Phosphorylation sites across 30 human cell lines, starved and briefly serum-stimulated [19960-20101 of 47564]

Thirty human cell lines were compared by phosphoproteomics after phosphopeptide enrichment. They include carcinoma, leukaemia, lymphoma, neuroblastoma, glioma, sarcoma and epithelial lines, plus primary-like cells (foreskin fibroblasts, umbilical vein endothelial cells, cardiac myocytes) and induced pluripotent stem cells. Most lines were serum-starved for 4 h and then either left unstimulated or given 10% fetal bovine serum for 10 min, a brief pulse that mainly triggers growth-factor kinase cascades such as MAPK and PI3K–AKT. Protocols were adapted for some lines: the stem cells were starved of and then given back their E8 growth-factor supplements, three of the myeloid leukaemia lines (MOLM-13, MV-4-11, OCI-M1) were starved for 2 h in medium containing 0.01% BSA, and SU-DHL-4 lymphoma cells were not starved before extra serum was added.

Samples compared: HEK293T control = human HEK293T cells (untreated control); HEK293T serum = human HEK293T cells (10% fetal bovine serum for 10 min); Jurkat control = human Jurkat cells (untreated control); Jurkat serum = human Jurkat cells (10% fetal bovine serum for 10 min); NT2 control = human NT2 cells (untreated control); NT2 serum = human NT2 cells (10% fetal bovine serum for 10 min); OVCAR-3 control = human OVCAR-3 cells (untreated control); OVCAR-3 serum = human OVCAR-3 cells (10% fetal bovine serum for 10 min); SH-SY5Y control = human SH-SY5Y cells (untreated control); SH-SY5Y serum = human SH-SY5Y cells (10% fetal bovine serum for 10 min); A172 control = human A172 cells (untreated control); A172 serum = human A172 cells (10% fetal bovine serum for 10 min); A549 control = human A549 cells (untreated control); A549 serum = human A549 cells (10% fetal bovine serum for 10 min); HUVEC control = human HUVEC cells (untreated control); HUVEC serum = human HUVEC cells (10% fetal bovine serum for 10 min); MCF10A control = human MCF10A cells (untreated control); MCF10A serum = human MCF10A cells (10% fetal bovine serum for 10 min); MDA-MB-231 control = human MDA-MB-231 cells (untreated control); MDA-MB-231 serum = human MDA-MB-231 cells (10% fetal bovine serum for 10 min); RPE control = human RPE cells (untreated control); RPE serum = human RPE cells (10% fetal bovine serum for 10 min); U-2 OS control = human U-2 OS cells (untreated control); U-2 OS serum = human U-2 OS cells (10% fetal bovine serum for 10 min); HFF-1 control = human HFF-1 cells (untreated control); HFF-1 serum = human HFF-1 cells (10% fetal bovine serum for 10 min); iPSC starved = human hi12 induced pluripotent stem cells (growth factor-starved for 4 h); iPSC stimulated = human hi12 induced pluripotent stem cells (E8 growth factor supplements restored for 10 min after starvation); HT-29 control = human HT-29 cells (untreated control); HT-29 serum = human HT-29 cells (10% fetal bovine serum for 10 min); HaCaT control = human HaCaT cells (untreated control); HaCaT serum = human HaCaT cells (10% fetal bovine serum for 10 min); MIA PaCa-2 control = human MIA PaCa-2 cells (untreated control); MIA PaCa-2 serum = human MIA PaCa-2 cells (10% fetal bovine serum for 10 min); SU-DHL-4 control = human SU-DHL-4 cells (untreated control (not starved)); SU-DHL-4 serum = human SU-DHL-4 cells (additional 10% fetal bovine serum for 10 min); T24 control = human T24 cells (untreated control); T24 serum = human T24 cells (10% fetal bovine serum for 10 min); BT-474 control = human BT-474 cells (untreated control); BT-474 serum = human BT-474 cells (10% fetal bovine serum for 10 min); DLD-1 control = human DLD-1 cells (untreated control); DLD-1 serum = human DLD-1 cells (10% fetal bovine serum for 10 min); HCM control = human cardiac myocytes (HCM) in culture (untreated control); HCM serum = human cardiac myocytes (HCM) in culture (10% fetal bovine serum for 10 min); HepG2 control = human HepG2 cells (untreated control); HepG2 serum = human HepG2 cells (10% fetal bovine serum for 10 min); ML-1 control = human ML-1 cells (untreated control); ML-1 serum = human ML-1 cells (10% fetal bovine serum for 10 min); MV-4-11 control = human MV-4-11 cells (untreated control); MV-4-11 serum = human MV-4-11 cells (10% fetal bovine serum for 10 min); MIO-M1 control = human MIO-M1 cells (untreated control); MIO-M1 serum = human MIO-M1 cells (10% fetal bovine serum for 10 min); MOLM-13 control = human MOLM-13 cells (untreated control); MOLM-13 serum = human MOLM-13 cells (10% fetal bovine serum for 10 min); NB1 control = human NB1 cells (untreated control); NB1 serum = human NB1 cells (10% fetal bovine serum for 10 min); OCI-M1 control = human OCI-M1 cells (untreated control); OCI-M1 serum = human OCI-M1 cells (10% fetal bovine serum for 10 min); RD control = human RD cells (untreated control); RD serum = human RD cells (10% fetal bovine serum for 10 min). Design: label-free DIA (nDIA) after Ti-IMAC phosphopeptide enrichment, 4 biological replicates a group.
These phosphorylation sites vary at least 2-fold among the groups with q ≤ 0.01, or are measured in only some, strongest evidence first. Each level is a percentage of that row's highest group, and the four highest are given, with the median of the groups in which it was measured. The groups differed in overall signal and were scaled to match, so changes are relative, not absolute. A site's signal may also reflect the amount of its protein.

Symbol	Site	Protein id	Name	Levels
SYF2	S13	O95926	Pre-mRNA-splicing factor SYF2	iPSC stimulated (100), SU-DHL-4 serum (65), A549 control (62), iPSC starved (57), median of 38 (24)
SYNM	S384	O15061	Synemin	NB1 control (100), ML-1 control (98), NB1 serum (91), ML-1 serum (58), median of 10 (28)
ARHGAP11A	S875	Q6P4F7	Rho GTPase-activating protein 11A	MV-4-11 control (100), MV-4-11 serum (94), Jurkat control (79), MIO-M1 serum (72), median of 24 (19)
MYH9	S1290	P35579	Myosin-9	HFF-1 control (100), HFF-1 serum (88), HUVEC control (83), HUVEC serum (81), median of 26 (9)
KIF15	S1169	Q9NS87	Kinesin-like protein KIF15	Jurkat serum (100), NT2 serum (69), MDA-MB-231 serum (65), T24 serum (61), median of 24 (21)
SCAF11	S614	Q99590	Protein SCAF11	SU-DHL-4 serum (100), SU-DHL-4 control (69), MOLM-13 serum (45), MOLM-13 control (43), median of 50 (20)
INPP5E	S168	Q9NRR6	Phosphatidylinositol polyphosphate 5-phosphatase type IV	HUVEC control (100), HEK293T control (61), NB1 control (57), HUVEC serum (57), median of 36 (12)
CBARP	S484	Q8N350	Voltage-dependent calcium channel beta subunit-associated regulatory protein	NB1 serum (100), NB1 control (94), SH-SY5Y control (62), SH-SY5Y serum (53), median of 12 (35)
PTBP3	S56	O95758	Polypyrimidine tract-binding protein 3	SU-DHL-4 control (100), SU-DHL-4 serum (77), HaCaT control (51), HT-29 serum (44), median of 18 (8)
REST	S782	Q13127	RE1-silencing transcription factor	U-2 OS control (100), MOLM-13 serum (99), MOLM-13 control (96), U-2 OS serum (95), median of 56 (34)
DBI	S2	P07108	Acyl-CoA-binding protein	SU-DHL-4 control (100), SU-DHL-4 serum (84), HT-29 serum (16), HT-29 control (12), median of 16 (6)
GPS2	Y204	Q13227	G protein pathway suppressor 2	MCF10A control (100), MCF10A serum (86), SU-DHL-4 control (73), OVCAR-3 serum (72), median of 38 (24)
PIK3C2A	Y132	O00443	Phosphatidylinositol 4-phosphate 3-kinase C2 domain-containing subunit alpha	MCF10A serum (100), OVCAR-3 serum (74), T24 serum (59), MOLM-13 control (56), median of 36 (9)
DPM1	S21	O60762	Dolichol-phosphate mannosyltransferase subunit 1	OVCAR-3 serum (100), OVCAR-3 control (91), Jurkat control (66), Jurkat serum (32), median of 16 (9)
RASA1	T462	P20936	Ras GTPase-activating protein 1	HFF-1 serum (100), MCF10A serum (71), U-2 OS control (65), HT-29 serum (60), median of 42 (24)
TBL3	S257	Q12788	Transducin beta-like protein 3	MIA PaCa-2 serum (100), MIA PaCa-2 control (94), OCI-M1 control (86), OCI-M1 serum (79), median of 58 (23)
PHRF1	S814	Q9P1Y6	PHD and RING finger domain-containing protein 1	DLD-1 serum (100), MIO-M1 control (57), HT-29 serum (56), HT-29 control (55), median of 60 (27)
DAP	S49	P51397	Death-associated protein 1	U-2 OS serum (100), SU-DHL-4 serum (92), Jurkat serum (80), MDA-MB-231 control (71), median of 34 (20)
NAB2	S171	Q15742	NGFI-A-binding protein 2	NB1 control (100), NB1 serum (98), ML-1 serum (81), ML-1 control (78), median of 60 (15)
NES	S537	P48681	Nestin	RD serum (100), RD control (90), iPSC starved (40), iPSC stimulated (24), median of 16 (10)
CSNK1E	S363	P49674	Casein kinase I isoform epsilon	HEK293T control (100), iPSC stimulated (94), iPSC starved (94), MCF10A control (92), median of 60 (44)
YAP1	T83	P46937	Transcriptional coactivator YAP1	HCM serum (100), HCM control (86), MCF10A serum (78), T24 control (78), median of 48 (31)
NEK1	S436	Q96PY6	Serine/threonine-protein kinase Nek1	HCM control (100), HCM serum (45), ML-1 control (34), HEK293T control (28), median of 14 (10)
RNF40	T593	O75150	E3 ubiquitin-protein ligase BRE1B	U-2 OS control (100), HaCaT serum (70), iPSC stimulated (68), U-2 OS serum (65), median of 24 (18)
USP36	S742	Q9P275	Ubiquitin carboxyl-terminal hydrolase 36	MIA PaCa-2 serum (100), SU-DHL-4 control (67), HepG2 control (66), SU-DHL-4 serum (64), median of 60 (27)
FASN	S1411	P49327	Fatty acid synthase	MCF10A control (100), MCF10A serum (85), HepG2 serum (68), HepG2 control (67), median of 60 (15)
PRP4K	S292	Q13523	Serine/threonine-protein kinase PRP4 homolog	HEK293T control (100), Jurkat control (42), MIA PaCa-2 control (40), MCF10A control (40), median of 50 (10)
SLK	T506	Q9H2G2	STE20-like serine/threonine-protein kinase	MDA-MB-231 serum (100), MDA-MB-231 control (87), RD serum (86), RD control (82), median of 38 (30)
SNX11	S192	Q9Y5W9	Sorting nexin-11	SU-DHL-4 control (100), SU-DHL-4 serum (92), HaCaT control (77), SH-SY5Y control (75), median of 18 (37)
LRBA	S10	P50851	Lipopolysaccharide-responsive and beige-like anchor protein	MCF10A control (100), MCF10A serum (95), BT-474 control (85), BT-474 serum (81), median of 60 (32)
GMIP	S662	Q9P107	GEM-interacting protein	OCI-M1 serum (100), OCI-M1 control (96), MV-4-11 serum (69), MV-4-11 control (65), median of 14 (8)
SRSF6	S303	Q13247	Serine/arginine-rich splicing factor 6	MOLM-13 serum (100), MOLM-13 control (89), iPSC stimulated (88), Jurkat serum (86), median of 60 (44)
NSMCE4A	T345	Q9NXX6	Non-structural maintenance of chromosomes element 4 homolog A	U-2 OS serum (100), U-2 OS control (88), SH-SY5Y serum (75), RD serum (64), median of 36 (15)
SP2	S371	Q02086	Transcription factor Sp2	T24 control (100), MOLM-13 serum (85), Jurkat control (84), SU-DHL-4 control (81), median of 44 (31)
SETD1B	S1283	Q9UPS6	Histone-lysine N-methyltransferase SETD1B	MV-4-11 control (100), BT-474 serum (91), MV-4-11 serum (91), A549 control (88), median of 52 (33)
FGD1	S92	P98174	FYVE, RhoGEF and PH domain-containing protein 1	HFF-1 serum (100), HEK293T serum (74), MIO-M1 serum (67), A172 serum (44), median of 20 (10)
BAZ1A	S1417	Q9NRL2	Bromodomain adjacent to zinc finger domain protein 1A	Jurkat serum (100), Jurkat control (97), HEK293T control (91), SH-SY5Y control (85), median of 52 (34)
CCDC138	S664	Q96M89	Coiled-coil domain-containing protein 138	HEK293T control (100), Jurkat control (75), NT2 control (66), HEK293T serum (61), median of 22 (9)
BCL2L12	S29	Q9HB09	Bcl-2-like protein 12	A172 control (100), A172 serum (97), iPSC stimulated (70), iPSC starved (62), median of 50 (17)
EIF4EBP1	S65	Q13541	Eukaryotic translation initiation factor 4E-binding protein 1	OVCAR-3 serum (100), HUVEC serum (84), A172 serum (73), iPSC stimulated (68), median of 60 (31)
MMTAG2	S217	Q9BU76	Multiple myeloma tumor-associated protein 2	HEK293T control (100), Jurkat control (83), Jurkat serum (75), NT2 control (72), median of 58 (37)
ZNF462	S2169	Q96JM2	Zinc finger protein 462	iPSC stimulated (100), iPSC starved (96), OVCAR-3 serum (82), NT2 serum (78), median of 18 (21)
DMWD	S148	Q09019	Dystrophia myotonica WD repeat-containing protein	RD serum (100), RD control (78), ML-1 serum (39), ML-1 control (27), median of 10 (12)
AP1M2	T223	Q9Y6Q5	AP-1 complex subunit mu-2	BT-474 serum (100), BT-474 control (97), HT-29 serum (31), HT-29 control (30), median of 14 (14)
CALCOCO2	S390	Q13137	Calcium-binding and coiled-coil domain-containing protein 2	DLD-1 serum (100), HaCaT control (94), HepG2 control (90), HepG2 serum (81), median of 42 (27)
PPP1R13B	Y530	Q96KQ4	Apoptosis-stimulating of p53 protein 1	NB1 control (100), NB1 serum (57), OVCAR-3 serum (25), OVCAR-3 control (23), median of 18 (6)
BAIAP2	Y505	Q9UQB8	BAR/IMD domain-containing adapter protein 2	MCF10A serum (100), OVCAR-3 serum (98), MCF10A control (97), OVCAR-3 control (62), median of 16 (14)
PKP1	S739	Q13835	Plakophilin-1	HaCaT serum (100), HaCaT control (88), BT-474 control (2), BT-474 serum (2), median of 6 (2)
DSN1	S30	Q9H410	Kinetochore-associated protein DSN1 homolog	A549 control (100), A549 serum (92), MDA-MB-231 serum (88), Jurkat control (79), median of 60 (34)
ATF7IP	T988	Q6VMQ6	Activating transcription factor 7-interacting protein 1	SU-DHL-4 control (100), SU-DHL-4 serum (63), OCI-M1 control (22), T24 control (21), median of 36 (3)
SF3B1	S400	O75533	Splicing factor 3B subunit 1	Jurkat serum (100), MOLM-13 control (60), Jurkat control (53), MOLM-13 serum (52), median of 30 (5)
HSP90AB1	S445	P08238	Heat shock protein HSP 90-beta	SU-DHL-4 control (100), Jurkat control (99), SU-DHL-4 serum (98), Jurkat serum (63), median of 28 (23)
CEP192	S1200	Q8TEP8	Centrosomal protein of 192 kDa	SU-DHL-4 serum (100), SU-DHL-4 control (91), MV-4-11 serum (77), Jurkat control (73), median of 58 (26)
MYLK	T335	Q15746	Myosin light chain kinase, smooth muscle	HFF-1 control (100), HFF-1 serum (84), RPE control (56), MIO-M1 control (37), median of 14 (23)
TEX2	S162	Q8IWB9	Testis-expressed protein 2	A172 control (100), A172 serum (83), NB1 control (81), MDA-MB-231 control (78), median of 32 (42)
PLAA	S50	Q9Y263	Phospholipase A-2-activating protein	OCI-M1 control (100), OCI-M1 serum (100), DLD-1 serum (69), DLD-1 control (66), median of 60 (32)
NCKAP5L	S181	Q9HCH0	Nck-associated protein 5-like	HUVEC control (100), MIO-M1 control (76), HUVEC serum (62), ML-1 control (47), median of 42 (15)
USP24	S2077	Q9UPU5	Ubiquitin carboxyl-terminal hydrolase 24	HFF-1 serum (100), MCF10A control (100), HEK293T serum (62), MCF10A serum (59), median of 60 (26)
EIF4G1	S1194	Q04637	Eukaryotic translation initiation factor 4 gamma 1	A172 serum (100), A172 control (97), HUVEC serum (92), HUVEC control (84), median of 60 (33)
PLCH2	S1256	O75038	1-phosphatidylinositol 4,5-bisphosphate phosphodiesterase eta-2	MCF10A serum (100), MCF10A control (79), HaCaT control (13), HaCaT serum (12), median of 8 (2)
BICRA	T925	Q9NZM4	BRD4-interacting chromatin-remodeling complex-associated protein	iPSC starved (100), SH-SY5Y serum (98), iPSC stimulated (97), SU-DHL-4 serum (61), median of 20 (17)
FNDC3B	S1163	Q53EP0	Fibronectin type III domain-containing protein 3B	HepG2 serum (100), HepG2 control (89), RD control (57), RD serum (57), median of 26 (14)
EXOC4	S26	Q96A65	Exocyst complex component 4	HFF-1 control (100), MIO-M1 control (66), ML-1 control (65), HFF-1 serum (56), median of 30 (22)
LIMA1	S490	Q9UHB6	LIM domain and actin-binding protein 1	HFF-1 serum (100), HFF-1 control (91), MIA PaCa-2 serum (59), HaCaT serum (49), median of 60 (23)
SURF2	S59	Q15527	Surfeit locus protein 2	Jurkat serum (100), Jurkat control (72), HaCaT control (50), HaCaT serum (46), median of 34 (11)
USP6NL	S784	Q92738	USP6 N-terminal-like protein	SH-SY5Y serum (100), SH-SY5Y control (77), HepG2 serum (56), HepG2 control (48), median of 28 (22)
ATP7A	Y273	Q04656	Copper-transporting ATPase 1	NB1 serum (100), ML-1 control (73), ML-1 serum (59), NB1 control (58), median of 42 (16)
ZCCHC17	S170	Q9NP64	Zinc finger CCHC domain-containing protein 17	HaCaT control (100), HaCaT serum (90), HUVEC control (85), T24 serum (83), median of 60 (32)
FMNL1	S911	O95466	Formin-like protein 1	Jurkat serum (100), Jurkat control (77), MOLM-13 control (34), MOLM-13 serum (32), median of 10 (32)
NDE1	S231	Q9NXR1	Nuclear distribution protein nudE homolog 1	MIO-M1 serum (100), NB1 serum (68), ML-1 control (53), ML-1 serum (50), median of 32 (15)
ATXN1	T390	P54253	Ataxin-1	MIO-M1 control (100), RPE control (56), MIO-M1 serum (51), HepG2 control (42), median of 20 (17)
CSK	S246	P41240	Tyrosine-protein kinase CSK	SU-DHL-4 control (100), SU-DHL-4 serum (99), HUVEC serum (63), HUVEC control (47), median of 18 (10)
DACT3	S478	Q96B18	Dapper homolog 3	HFF-1 control (100), HCM serum (89), HCM control (67), MIO-M1 serum (64), median of 16 (24)
ANKRD17	S2059	O75179	Ankyrin repeat domain-containing protein 17	HUVEC control (100), RPE control (89), ML-1 serum (83), HCM control (80), median of 60 (28)
SKA3	S110	Q8IX90	Spindle and kinetochore-associated protein 3	MOLM-13 serum (100), MOLM-13 control (99), iPSC stimulated (98), MDA-MB-231 serum (69), median of 58 (30)
NCK2	S90	O43639	Cytoplasmic protein NCK2	MOLM-13 serum (100), SH-SY5Y control (97), SH-SY5Y serum (91), RD serum (85), median of 60 (28)
BLTP1	S2764	Q2LD37	Bridge-like lipid transfer protein family member 1	ML-1 control (100), MCF10A serum (96), RPE serum (87), MCF10A control (84), median of 26 (18)
SPNS3	S21	Q6ZMD2	Protein spinster homolog 3	MOLM-13 serum (100), MOLM-13 control (93), MV-4-11 serum (23), MV-4-11 control (22), median of 6 (22)
CTTNBP2NL	S443	Q9P2B4	CTTNBP2 N-terminal-like protein	HFF-1 serum (100), U-2 OS serum (62), HUVEC serum (42), ML-1 serum (17), median of 8 (<1)
ZC3H11A	S495	O75152	Zinc finger CCCH domain-containing protein 11A	Jurkat serum (100), NT2 control (100), SU-DHL-4 control (92), NT2 serum (90), median of 60 (33)
IRF2BPL	S547	Q9H1B7	Probable E3 ubiquitin-protein ligase IRF2BPL	RPE control (100), RPE serum (80), HepG2 serum (76), HFF-1 control (75), median of 60 (32)
ZFP3	S63	Q96NJ6	Zinc finger protein 3 homolog	NB1 serum (100), OCI-M1 serum (86), BT-474 serum (80), SH-SY5Y serum (73), median of 24 (20)
MKI67	S3082	P46013	Proliferation marker protein Ki-67	SU-DHL-4 control (100), SU-DHL-4 serum (75), MIA PaCa-2 control (14), MIA PaCa-2 serum (13), median of 10 (3)
MAP4K4	S644	O95819	Mitogen-activated protein kinase kinase kinase kinase 4	T24 serum (100), HCM control (99), NT2 control (74), NT2 serum (70), median of 28 (13)
NOP9	S58	Q86U38	Nucleolar protein 9	HepG2 serum (100), HepG2 control (66), OCI-M1 serum (12), OCI-M1 control (8), median of 10 (3)
HMGB1	S35	P09429	High mobility group protein B1	SU-DHL-4 control (100), HaCaT serum (92), HT-29 serum (91), HT-29 control (79), median of 60 (23)
TBC1D30	T751	Q9Y2I9	TBC1 domain family member 30	OVCAR-3 serum (100), MV-4-11 control (58), MOLM-13 control (49), MV-4-11 serum (39), median of 10 (13)
CASZ1	S1410	Q86V15	Zinc finger protein castor homolog 1	BT-474 control (100), BT-474 serum (76), HaCaT control (44), HaCaT serum (32), median of 26 (8)
MARK1	S588	Q9P0L2	Serine/threonine-protein kinase MARK1	NB1 control (100), NT2 control (83), SH-SY5Y control (80), NT2 serum (73), median of 32 (15)
CEP170B	S706	Q9Y4F5	Centrosomal protein of 170 kDa protein B	HT-29 control (100), HCM control (94), BT-474 control (66), HCM serum (34), median of 16 (7)
NCOR1	T1300	O75376	Nuclear receptor corepressor 1	BT-474 serum (100), OVCAR-3 control (96), MV-4-11 serum (95), BT-474 control (93), median of 56 (38)
RBBP8	S379	Q99708	DNA endonuclease RBBP8	HaCaT serum (100), MCF10A serum (82), OVCAR-3 serum (74), BT-474 serum (68), median of 42 (14)
AHCTF1	T1257	Q8WYP5	Protein ELYS	BT-474 control (100), BT-474 serum (86), OCI-M1 serum (54), MIO-M1 control (52), median of 52 (24)
SLC16A2	S8	P36021	Monocarboxylate transporter 8	HEK293T control (100), HaCaT serum (77), NT2 control (71), MIA PaCa-2 control (63), median of 18 (23)
ZNF655	S285	Q8N720	Zinc finger protein 655	SU-DHL-4 control (100), SU-DHL-4 serum (82), OCI-M1 control (77), SH-SY5Y serum (63), median of 34 (26)
TTC14	S671	Q96N46	Tetratricopeptide repeat protein 14	HaCaT control (100), HaCaT serum (98), SU-DHL-4 serum (74), OCI-M1 serum (72), median of 50 (40)
PRUNE2	T2331	Q8WUY3	Protein prune homolog 2	HCM serum (100), MIO-M1 control (64), NB1 serum (62), MIO-M1 serum (61), median of 12 (54)
KIF18B	S601	Q86Y91	Kinesin-like protein KIF18B	SU-DHL-4 serum (100), SU-DHL-4 control (36), MIO-M1 serum (26), MDA-MB-231 serum (26), median of 42 (3)
PI4K2A	S462	Q9BTU6	Phosphatidylinositol 4-kinase type 2-alpha	HCM serum (100), HCM control (75), A172 serum (65), A172 control (56), median of 60 (21)
ZC3H13	S325	Q5T200	Zinc finger CCCH domain-containing protein 13	SU-DHL-4 control (100), SU-DHL-4 serum (88), MIA PaCa-2 control (86), MIA PaCa-2 serum (80), median of 58 (30)
ZNF526	T181	Q8TF50	Zinc finger protein 526	MIO-M1 serum (100), DLD-1 control (42), NB1 serum (41), MIO-M1 control (33), median of 22 (14)
USPL1	S1055	Q5W0Q7	SUMO-specific isopeptidase USPL1	MOLM-13 control (100), MOLM-13 serum (99), NT2 control (78), NT2 serum (68), median of 40 (20)
CDC5L	T385	Q99459	Cell division cycle 5-like protein	iPSC stimulated (100), iPSC starved (83), OVCAR-3 control (55), OVCAR-3 serum (55), median of 60 (35)
LYL1	S25	P12980	Protein lyl-1	OCI-M1 control (100), OCI-M1 serum (82), MV-4-11 serum (25), MV-4-11 control (24), median of 10 (8)
AHNAK2	S1712	Q8IVF2	Protein AHNAK2	A172 control (100), MDA-MB-231 serum (62), HFF-1 serum (39), MIO-M1 serum (31), median of 16 (4)
FOXO1	S276	Q12778	Forkhead box protein O1	MCF10A serum (100), MIO-M1 serum (91), MCF10A control (77), SU-DHL-4 control (75), median of 24 (4)
SQSTM1	S284	Q13501	Sequestosome-1	T24 serum (100), T24 control (99), HT-29 serum (82), OCI-M1 control (69), median of 22 (13)
SBF1	S1078	O95248	Myotubularin-related protein 5	MCF10A control (100), HFF-1 serum (89), MCF10A serum (84), A549 serum (56), median of 30 (11)
POLDIP3	S383	Q9BY77	Polymerase delta-interacting protein 3	BT-474 serum (100), BT-474 control (82), HepG2 control (78), MV-4-11 control (69), median of 46 (12)
RBBP8NL	T242	Q8NC74	RBBP8 N-terminal-like protein	HT-29 serum (100), HT-29 control (91), BT-474 serum (85), BT-474 control (73), median of 12 (17)
MARCHF7	S13	Q9H992	E3 ubiquitin-protein ligase MARCHF7	HCM serum (100), OVCAR-3 control (89), OVCAR-3 serum (84), HCM control (73), median of 22 (17)
USP14	S143	P54578	Ubiquitin carboxyl-terminal hydrolase 14	SU-DHL-4 control (100), SU-DHL-4 serum (97), HUVEC control (71), HFF-1 control (63), median of 60 (23)
MYBBP1A	S18	Q9BQG0	Myb-binding protein 1A	HFF-1 control (100), U-2 OS serum (87), ML-1 serum (76), RPE serum (66), median of 16 (26)
IQSEC1	S892	Q6DN90	IQ motif and SEC7 domain-containing protein 1	HepG2 serum (100), MIO-M1 serum (97), HepG2 control (80), HCM control (53), median of 32 (17)
NUMB	T110	P49757	Protein numb homolog	HCM control (100), HCM serum (83), RD serum (<1), RD control (<1)
RMI2	S7	Q96E14	RecQ-mediated genome instability protein 2	T24 control (100), T24 serum (67), HaCaT serum (38), SH-SY5Y control (33), median of 26 (13)
LIMCH1	S756	Q9UPQ0	LIM and calponin homology domains-containing protein 1	A549 serum (100), NB1 control (65), A549 control (62), RPE serum (58), median of 20 (11)
CENPN	S235	Q96H22	Centromere protein N	U-2 OS control (100), U-2 OS serum (86), MIO-M1 control (77), MIO-M1 serum (71), median of 56 (17)
ZNF358	S370	Q9NW07	Zinc finger protein 358	RD serum (100), SH-SY5Y serum (86), SH-SY5Y control (85), HEK293T serum (83), median of 14 (14)
DDX20	S672	Q9UHI6	Probable ATP-dependent RNA helicase DDX20	U-2 OS control (100), HEK293T serum (92), U-2 OS serum (89), HEK293T control (84), median of 60 (35)
EPS15L1	S253	Q9UBC2	Epidermal growth factor receptor substrate 15-like 1	ML-1 control (100), RD control (78), RD serum (70), NT2 control (70), median of 44 (21)
YBX3	S34	P16989	Y-box-binding protein 3	MCF10A control (100), MCF10A serum (77), HCM serum (46), DLD-1 serum (39), median of 42 (24)
KCNMA1	T970	Q12791	Calcium-activated potassium channel subunit alpha-1	RPE control (100), RPE serum (94), HFF-1 serum (27), A172 serum (21), median of 14 (8)
SLAIN2	S413	Q9P270	SLAIN motif-containing protein 2	HaCaT serum (100), HFF-1 serum (100), NB1 control (94), MIO-M1 serum (91), median of 52 (36)
NFATC4	S259	Q14934	Nuclear factor of activated T-cells, cytoplasmic 4	OVCAR-3 control (100), OVCAR-3 serum (81), HFF-1 control (77), HFF-1 serum (51), median of 26 (22)
C2CD5	S606	Q86YS7	C2 domain-containing protein 5	ML-1 serum (100), T24 serum (100), MCF10A serum (82), ML-1 control (76), median of 54 (27)
TPR	T1692	P12270	Nucleoprotein TPR	OVCAR-3 control (100), RD serum (96), RD control (95), OVCAR-3 serum (91), median of 32 (31)
SRPRB	S257	Q9Y5M8	Signal recognition particle receptor subunit beta	Jurkat control (100), SU-DHL-4 serum (97), A172 control (66), A172 serum (64), median of 46 (18)
TRAF7	S94	Q6Q0C0	E3 ubiquitin-protein ligase TRAF7	HFF-1 control (100), HaCaT serum (80), HaCaT control (77), HFF-1 serum (74), median of 60 (28)
DNTTIP2	S141	Q5QJE6	Deoxynucleotidyltransferase terminal-interacting protein 2	MOLM-13 serum (100), MOLM-13 control (97), OCI-M1 serum (95), OCI-M1 control (93), median of 34 (17)
PTMA	T8	P06454	Prothymosin alpha	SU-DHL-4 serum (100), HaCaT serum (53), OVCAR-3 control (42), HaCaT control (38), median of 6 (38)
NES	S831	P48681	Nestin	RD serum (100), RD control (94), HCM serum (70), HFF-1 serum (50), median of 24 (17)
SEC16A	S187	O15027	Protein transport protein Sec16A	NB1 control (100), BT-474 control (90), RD serum (87), NB1 serum (76), median of 28 (22)
MYOF	S1806	Q9NZM1	Myoferlin	RPE serum (100), RPE control (96), MCF10A serum (73), A172 control (66), median of 30 (23)
PCGF1	S3	Q9BSM1	Polycomb group RING finger protein 1	HEK293T control (100), HEK293T serum (81), HT-29 control (49), HT-29 serum (49), median of 60 (25)
SHARPIN	S165	Q9H0F6	Sharpin	ML-1 serum (100), ML-1 control (99), HCM serum (99), MDA-MB-231 control (84), median of 60 (43)
DBNL	S275	Q9UJU6	Drebrin-like protein	HUVEC serum (100), HFF-1 control (91), HUVEC control (69), MIO-M1 control (55), median of 60 (21)
FBH1	S124	Q8NFZ0	F-box DNA helicase 1	MIA PaCa-2 serum (100), MIA PaCa-2 control (91), U-2 OS serum (76), HUVEC control (67), median of 60 (37)
PAXX	S148	Q9BUH6	Protein PAXX	MDA-MB-231 serum (100), MDA-MB-231 control (95), BT-474 serum (79), BT-474 control (79), median of 60 (39)
NCOR2	S2054	Q9Y618	Nuclear receptor corepressor 2	A549 serum (100), A549 control (97), A172 serum (88), RPE control (83), median of 60 (25)
CAMSAP1	T512	Q5T5Y3	Calmodulin-regulated spectrin-associated protein 1	iPSC starved (100), iPSC stimulated (84), OVCAR-3 control (75), Jurkat control (74), median of 48 (29)
ADD1	Y407	P35611	Alpha-adducin	HFF-1 control (100), MIO-M1 serum (84), SU-DHL-4 serum (77), ML-1 serum (69), median of 24 (21)